**Urine proteome of living kidney donors before donation and of their recipients 4 weeks and 1 year after transplantation (rows 1–185 of 371)**

Whole urine was collected from healthy living kidney donors before donation, and from the people who received those kidneys at 4 weeks and at 1 year after transplantation. Proteins were measured by label-free data-independent mass spectrometry. Donor urine comes from two native kidneys in a healthy person. Recipient urine comes mainly from a single transplanted kidney working in a person on immunosuppressive treatment.

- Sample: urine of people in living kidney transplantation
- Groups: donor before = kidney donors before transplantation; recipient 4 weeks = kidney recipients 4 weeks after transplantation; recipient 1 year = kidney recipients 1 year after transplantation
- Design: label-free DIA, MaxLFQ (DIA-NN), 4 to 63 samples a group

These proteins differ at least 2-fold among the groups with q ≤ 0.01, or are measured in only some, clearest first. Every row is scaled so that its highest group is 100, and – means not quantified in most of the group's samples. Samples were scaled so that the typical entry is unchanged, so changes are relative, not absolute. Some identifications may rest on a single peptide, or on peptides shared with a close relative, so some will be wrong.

RBP4 [P02753]: donor before = 3, recipient 4 weeks = 100, recipient 1 year = 41; FGG [P02679]: donor before = 4, recipient 4 weeks = 100, recipient 1 year = 11; FGB [P02675]: donor before = 4, recipient 4 weeks = 100, recipient 1 year = 8; CST6 [Q15828]: donor before = 8, recipient 4 weeks = 97, recipient 1 year = 100; CFH [P08603]: donor before = 11, recipient 4 weeks = 100, recipient 1 year = 28; CA1 [P00915]: donor before = 5, recipient 4 weeks = 99, recipient 1 year = 100; MYDGF [Q969H8]: donor before = 9, recipient 4 weeks = 100, recipient 1 year = 93; A2M [P01023]: donor before = 6, recipient 4 weeks = 100, recipient 1 year = 18; EGF [P01133]: donor before = 100, recipient 4 weeks = 12, recipient 1 year = 18; C3 [P01024]: donor before = 10, recipient 4 weeks = 100, recipient 1 year = 31; ADIPOQ [Q15848]: donor before = 11, recipient 4 weeks = 100, recipient 1 year = 87; C8G [P07360]: donor before = 9, recipient 4 weeks = 100, recipient 1 year = 63; HRG [P04196]: donor before = 15, recipient 4 weeks = 100, recipient 1 year = 35; ITIH1 [P19827]: donor before = 11, recipient 4 weeks = 100, recipient 1 year = 16; SH3BGRL3 [Q9H299]: donor before = 12, recipient 4 weeks = 72, recipient 1 year = 100; OPCML [Q14982]: donor before = 100, recipient 4 weeks = 21, recipient 1 year = 50; AHSG [P02765]: donor before = 10, recipient 4 weeks = 86, recipient 1 year = 100; CTSZ [Q9UBR2]: donor before = 11, recipient 4 weeks = 71, recipient 1 year = 100; PFN1 [P07737]: donor before = 9, recipient 4 weeks = 100, recipient 1 year = 66; COTL1 [Q14019]: donor before = 12, recipient 4 weeks = 69, recipient 1 year = 100; DPT [Q07507]: donor before = 12, recipient 4 weeks = 53, recipient 1 year = 100; GM2A [P17900]: donor before = 15, recipient 4 weeks = 88, recipient 1 year = 100; NTM [Q9P121]: donor before = 100, recipient 4 weeks = 20, recipient 1 year = 59; CFHR4 [Q92496]: donor before = 13, recipient 4 weeks = 85, recipient 1 year = 100.
C4B [P0C0L5]: donor before = 18, recipient 4 weeks = 100, recipient 1 year = 39; IGHG3 [P01860]: donor before = 16, recipient 4 weeks = 100, recipient 1 year = 66; TTR [P02766]: donor before = 11, recipient 4 weeks = 100, recipient 1 year = 26; GSN [P06396]: donor before = 22, recipient 4 weeks = 94, recipient 1 year = 100; APOC1 [P02654]: donor before = 11, recipient 4 weeks = 100, recipient 1 year = 9; FGA [P02671]: donor before = 18, recipient 4 weeks = 100, recipient 1 year = 25; APOH [P02749]: donor before = 20, recipient 4 weeks = 100, recipient 1 year = 49; IGKV3-20 [P01619]: donor before = 16, recipient 4 weeks = 89, recipient 1 year = 100; ITIH4 [Q14624]: donor before = 23, recipient 4 weeks = 100, recipient 1 year = 41; HPX [P02790]: donor before = 18, recipient 4 weeks = 100, recipient 1 year = 67; ICOSLG [O75144]: donor before = 100, recipient 4 weeks = 18, recipient 1 year = 46; B2M [P61769]: donor before = 9, recipient 4 weeks = 100, recipient 1 year = 40; AZGP1 [P25311]: donor before = 12, recipient 4 weeks = 100, recipient 1 year = 90; IGKV2D-29 [A0A075B6S2]: donor before = 18, recipient 4 weeks = 100, recipient 1 year = 94; ENPEP [Q07075]: donor before = 18, recipient 4 weeks = 100, recipient 1 year = 87; MYOC [Q99972]: donor before = 8, recipient 4 weeks = 63, recipient 1 year = 100; IGKV3D-15 [A0A087WSY6]: donor before = 16, recipient 4 weeks = 100, recipient 1 year = 88; F9 [P00740]: donor before = 16, recipient 4 weeks = 100, recipient 1 year = 37; IGLV3-19 [P01714]: donor before = 15, recipient 4 weeks = 100, recipient 1 year = 96; C6 [P13671]: donor before = 19, recipient 4 weeks = 100, recipient 1 year = 28; VSIG4 [Q9Y279]: donor before = 10, recipient 4 weeks = 100, recipient 1 year = 37; MAN1A1 [P33908]: donor before = 100, recipient 4 weeks = 24, recipient 1 year = 18; C8A [P07357]: donor before = 16, recipient 4 weeks = 100, recipient 1 year = 33; IGKV3-7 [A0A075B6H7]: donor before = 24, recipient 4 weeks = 100, recipient 1 year = 74.
CFB [P00751]: donor before = 17, recipient 4 weeks = 100, recipient 1 year = 41; ORM1 [P02763]: donor before = 11, recipient 4 weeks = 100, recipient 1 year = 95; IST1 [P53990]: donor before = 100, recipient 4 weeks = 24, recipient 1 year = 34; C5 [P01031]: donor before = 13, recipient 4 weeks = 100, recipient 1 year = 14; IGLL5 [B9A064]: donor before = 20, recipient 4 weeks = 85, recipient 1 year = 100; CD9 [P21926]: donor before = 100, recipient 4 weeks = 23, recipient 1 year = 28; EFEMP1 [Q12805]: donor before = 19, recipient 4 weeks = 55, recipient 1 year = 100; SLC2A5 [P22732]: donor before = 100, recipient 4 weeks = 24, recipient 1 year = 29; SERPIND1 [P05546]: donor before = 16, recipient 4 weeks = 100, recipient 1 year = 18; PODXL [O00592]: donor before = 100, recipient 4 weeks = 28, recipient 1 year = 33; CNTN1 [Q12860]: donor before = 100, recipient 4 weeks = 32, recipient 1 year = 39; CD93 [Q9NPY3]: donor before = 17, recipient 4 weeks = 100, recipient 1 year = 56; SERPINF1 [P36955]: donor before = 23, recipient 4 weeks = 100, recipient 1 year = 46; AXL [P30530]: donor before = 100, recipient 4 weeks = 26, recipient 1 year = 69; HP [P00738]: donor before = 9, recipient 4 weeks = 100, recipient 1 year = 11; APOA4 [P06727]: donor before = 20, recipient 4 weeks = 100, recipient 1 year = 14; SERPINC1 [P01008]: donor before = 26, recipient 4 weeks = 100, recipient 1 year = 55; APOB [P04114]: donor before = 11, recipient 4 weeks = 100, recipient 1 year = 18; VCAM1 [P19320]: donor before = 14, recipient 4 weeks = 80, recipient 1 year = 100; UMOD [P07911]: donor before = 100, recipient 4 weeks = 18, recipient 1 year = 7; C1S [P09871]: donor before = 18, recipient 4 weeks = 100, recipient 1 year = 18; C4BPA [P04003]: donor before = –, recipient 4 weeks = 100, recipient 1 year = 7; IGLV3-25 [P01717]: donor before = 23, recipient 4 weeks = 100, recipient 1 year = 97; XPNPEP2 [O43895]: donor before = 100, recipient 4 weeks = 31, recipient 1 year = 37.
IGKJ1 [A0A0A0MT89]: donor before = 26, recipient 4 weeks = 100, recipient 1 year = 91; C8B [P07358]: donor before = 16, recipient 4 weeks = 100, recipient 1 year = 40; MELTF [P08582]: donor before = 100, recipient 4 weeks = 27, recipient 1 year = 40; C9 [P02748]: donor before = 26, recipient 4 weeks = 100, recipient 1 year = 40; SDC4 [P31431]: donor before = 100, recipient 4 weeks = 17, recipient 1 year = 40; COLEC12 [Q5KU26]: donor before = 16, recipient 4 weeks = 60, recipient 1 year = 100; CEL [P19835]: donor before = 100, recipient 4 weeks = 22, recipient 1 year = 30; GPC3 [P51654]: donor before = 100, recipient 4 weeks = 15, recipient 1 year = –; PTPRM [P28827]: donor before = 100, recipient 4 weeks = 28, recipient 1 year = 100; FBLN5 [Q9UBX5]: donor before = 26, recipient 4 weeks = 79, recipient 1 year = 100; IGKV1-5 [P01602]: donor before = 25, recipient 4 weeks = 98, recipient 1 year = 100; IGKV3D-20 [A0A0C4DH25]: donor before = 26, recipient 4 weeks = 100, recipient 1 year = 90; TKFC [Q3LXA3]: donor before = 100, recipient 4 weeks = 32, recipient 1 year = 18; LBP [P18428]: donor before = 24, recipient 4 weeks = 100, recipient 1 year = 62; SERPINA5 [P05154]: donor before = 100, recipient 4 weeks = 31, recipient 1 year = 31; PGM2 [Q96G03]: donor before = 25, recipient 4 weeks = 100, recipient 1 year = 48; DPEP1 [P16444]: donor before = 100, recipient 4 weeks = 32, recipient 1 year = 56; SDC2 [P34741]: donor before = 100, recipient 4 weeks = 17, recipient 1 year = 90; PLG [P00747]: donor before = 24, recipient 4 weeks = 100, recipient 1 year = 63; PTGDS [P41222]: donor before = 19, recipient 4 weeks = 54, recipient 1 year = 100; IGFBP6 [P24592]: donor before = 17, recipient 4 weeks = 100, recipient 1 year = 62; CFHR2 [P36980]: donor before = 25, recipient 4 weeks = 100, recipient 1 year = 55; GPRC5B [Q9NZH0]: donor before = 100, recipient 4 weeks = 32, recipient 1 year = 42; SELENOP [P49908]: donor before = 30, recipient 4 weeks = 100, recipient 1 year = 42.
KLKB1 [P03952]: donor before = –, recipient 4 weeks = 100, recipient 1 year = 16; MME [P08473]: donor before = 100, recipient 4 weeks = 36, recipient 1 year = 68; PEBP4 [Q96S96]: donor before = 15, recipient 4 weeks = 100, recipient 1 year = 72; GAS6 [Q14393]: donor before = 100, recipient 4 weeks = 32, recipient 1 year = 36; REG1A [P05451]: donor before = 17, recipient 4 weeks = 58, recipient 1 year = 100; AGT [P01019]: donor before = 20, recipient 4 weeks = 100, recipient 1 year = 100; ORM2 [P19652]: donor before = 17, recipient 4 weeks = 100, recipient 1 year = 87; AMBP [P02760]: donor before = 28, recipient 4 weeks = 86, recipient 1 year = 100; TNFRSF1A [P19438]: donor before = 32, recipient 4 weeks = 83, recipient 1 year = 100; PLA2G15 [Q8NCC3]: donor before = 22, recipient 4 weeks = 47, recipient 1 year = 100; CDHR5 [Q9HBB8]: donor before = 100, recipient 4 weeks = 32, recipient 1 year = 49; C7 [P10643]: donor before = 37, recipient 4 weeks = 100, recipient 1 year = 77; GC [P02774]: donor before = 30, recipient 4 weeks = 100, recipient 1 year = 37; EPHA1 [P21709]: donor before = 28, recipient 4 weeks = 55, recipient 1 year = 100; LRG1 [P02750]: donor before = 16, recipient 4 weeks = 59, recipient 1 year = 100; APP [P05067]: donor before = 100, recipient 4 weeks = 40, recipient 1 year = 52; CHMP2A [O43633]: donor before = 100, recipient 4 weeks = 37, recipient 1 year = 36; GSTA1/GSTA2 [P08263]: donor before = 100, recipient 4 weeks = 28, recipient 1 year = 25; CILP [O75339]: donor before = 100, recipient 4 weeks = 33, recipient 1 year = 73; AFM [P43652]: donor before = 25, recipient 4 weeks = 100, recipient 1 year = 79; F11R [Q9Y624]: donor before = 29, recipient 4 weeks = 100, recipient 1 year = 94; CADM4 [Q8NFZ8]: donor before = 100, recipient 4 weeks = 42, recipient 1 year = 83; FSTL3 [O95633]: donor before = 27, recipient 4 weeks = 100, recipient 1 year = 37; FN1 [P02751]: donor before = 40, recipient 4 weeks = 100, recipient 1 year = 57.
VASN [Q6EMK4]: donor before = 100, recipient 4 weeks = 28, recipient 1 year = 75; F12 [P00748]: donor before = 18, recipient 4 weeks = 100, recipient 1 year = 29; CPN1 [P15169]: donor before = –, recipient 4 weeks = 100, recipient 1 year = 19; BROX [Q5VW32]: donor before = 100, recipient 4 weeks = 43, recipient 1 year = 50; PI16 [Q6UXB8]: donor before = 12, recipient 4 weeks = 54, recipient 1 year = 100; CPB2 [Q96IY4]: donor before = 28, recipient 4 weeks = 100, recipient 1 year = 24; CADM1 [Q9BY67]: donor before = 100, recipient 4 weeks = –, recipient 1 year = 12; GOLM1 [Q8NBJ4]: donor before = 100, recipient 4 weeks = 26, recipient 1 year = 36; CFHR1 [Q03591]: donor before = 25, recipient 4 weeks = 100, recipient 1 year = 26; PROM2 [Q8N271]: donor before = 100, recipient 4 weeks = 32, recipient 1 year = 52; TF [P02787]: donor before = 25, recipient 4 weeks = 100, recipient 1 year = 77; PIK3IP1 [Q96FE7]: donor before = 100, recipient 4 weeks = 13, recipient 1 year = 35; COCH [O43405]: donor before = 29, recipient 4 weeks = 100, recipient 1 year = 92; SORL1 [Q92673]: donor before = 100, recipient 4 weeks = 38, recipient 1 year = 57; TLN1 [Q9Y490]: donor before = 26, recipient 4 weeks = 100, recipient 1 year = 98; RTN4RL2 [Q86UN3]: donor before = 100, recipient 4 weeks = 33, recipient 1 year = 57; GP1BA [P07359]: donor before = 9, recipient 4 weeks = 31, recipient 1 year = 100; NPHS2 [Q9NP85]: donor before = 100, recipient 4 weeks = –, recipient 1 year = 34; CD44 [P16070]: donor before = 100, recipient 4 weeks = 35, recipient 1 year = 57; FABP1 [P07148]: donor before = 24, recipient 4 weeks = 100, recipient 1 year = 89; GPRC5C [Q9NQ84]: donor before = 100, recipient 4 weeks = 38, recipient 1 year = 39; IGLC2/IGLC3 [P0DOY2]: donor before = 30, recipient 4 weeks = 100, recipient 1 year = 79; CD46 [P15529]: donor before = 28, recipient 4 weeks = 67, recipient 1 year = 100; PDCD6IP [Q8WUM4]: donor before = 100, recipient 4 weeks = 42, recipient 1 year = 41.
B3GNT2 [Q9NY97]: donor before = 100, recipient 4 weeks = –, recipient 1 year = 18; MCAM [P43121]: donor before = 100, recipient 4 weeks = 35, recipient 1 year = 63; CTSC [P53634]: donor before = 42, recipient 4 weeks = 97, recipient 1 year = 100; CTSD [P07339]: donor before = 40, recipient 4 weeks = 100, recipient 1 year = 90; IFT25 [Q9Y547]: donor before = 21, recipient 4 weeks = 69, recipient 1 year = 100; ANXA7 [P20073]: donor before = 100, recipient 4 weeks = 45, recipient 1 year = 34; CHMP1B [Q7LBR1]: donor before = 100, recipient 4 weeks = 32, recipient 1 year = 44; ATRN [O75882]: donor before = 100, recipient 4 weeks = 46, recipient 1 year = 61; BCAM [P50895]: donor before = 100, recipient 4 weeks = 46, recipient 1 year = 36; CSF1 [P09603]: donor before = 100, recipient 4 weeks = 14, recipient 1 year = 43; IGHV4-61/IGHV4-39/IGHV4-59/… [A0A0C4DH41]: donor before = 30, recipient 4 weeks = 100, recipient 1 year = 70; APCS [P02743]: donor before = 36, recipient 4 weeks = 100, recipient 1 year = 75; MXRA8 [Q9BRK3]: donor before = 100, recipient 4 weeks = 28, recipient 1 year = 35; FLRT2 [O43155]: donor before = 100, recipient 4 weeks = 41, recipient 1 year = 36; CADM3 [Q8N126]: donor before = 29, recipient 4 weeks = 69, recipient 1 year = 100; LUM [P51884]: donor before = 23, recipient 4 weeks = 68, recipient 1 year = 100; CRIM1 [Q9NZV1]: donor before = 100, recipient 4 weeks = 37, recipient 1 year = 56; REG1B [P48304]: donor before = 18, recipient 4 weeks = 95, recipient 1 year = 100; PTPRG [P23470]: donor before = 24, recipient 4 weeks = 77, recipient 1 year = 100; PLXDC2 [Q6UX71]: donor before = 100, recipient 4 weeks = 49, recipient 1 year = 49; CLEC4G [Q6UXB4]: donor before = 19, recipient 4 weeks = 59, recipient 1 year = 100; IGKV2D-24/IGKV2-24 [A0A075B6R9]: donor before = 34, recipient 4 weeks = 100, recipient 1 year = 87; IGLV7-46 [A0A075B6I9]: donor before = 32, recipient 4 weeks = 100, recipient 1 year = 68; BGN [P21810]: donor before = 100, recipient 4 weeks = 30, recipient 1 year = 48.
UBB/UBC/RPS27A/… [P0CG47]: donor before = 100, recipient 4 weeks = 43, recipient 1 year = 53; TNFRSF10C [O14798]: donor before = 100, recipient 4 weeks = 20, recipient 1 year = 47; ROBO4 [Q8WZ75]: donor before = 100, recipient 4 weeks = 26, recipient 1 year = 30; FUCA1 [P04066]: donor before = 41, recipient 4 weeks = 100, recipient 1 year = 87; ACAN [P16112]: donor before = 100, recipient 4 weeks = 37, recipient 1 year = 77; EPHB2 [P29323]: donor before = 100, recipient 4 weeks = 44, recipient 1 year = 73; APOD [P05090]: donor before = 27, recipient 4 weeks = 76, recipient 1 year = 100; IGHG1 [P01857]: donor before = 37, recipient 4 weeks = 100, recipient 1 year = 67; VWF [P04275]: donor before = 45, recipient 4 weeks = 91, recipient 1 year = 100; APOA1 [P02647]: donor before = 22, recipient 4 weeks = 100, recipient 1 year = 12; C1R [P00736]: donor before = 36, recipient 4 weeks = 100, recipient 1 year = 32; LYVE1 [Q9Y5Y7]: donor before = 31, recipient 4 weeks = 94, recipient 1 year = 100; PROZ [P22891]: donor before = 100, recipient 4 weeks = 30, recipient 1 year = 62; GNB1 [P62873]: donor before = 100, recipient 4 weeks = 55, recipient 1 year = 44; TSPAN1 [O60635]: donor before = 100, recipient 4 weeks = 45, recipient 1 year = 39; FUCA2 [Q9BTY2]: donor before = 34, recipient 4 weeks = 88, recipient 1 year = 100; FABP3 [P05413]: donor before = 32, recipient 4 weeks = 100, recipient 1 year = 60.

Four weeks after transplantation, recipient urine is rich in plasma proteins, including fibrinogen chains, complement C3 and factor H, alpha-2-macroglobulin and inter-alpha-trypsin inhibitor H1. Most of these fall back by one year, which is consistent with early glomerular and tubular leakage of plasma proteins. Pro-epidermal growth factor, made by healthy distal tubules, is highest in donors and much lower in both recipient groups. Donors and recipients are different people with different health status and medication, and carbonic anhydrase 1 also points to some blood in the recipient samples.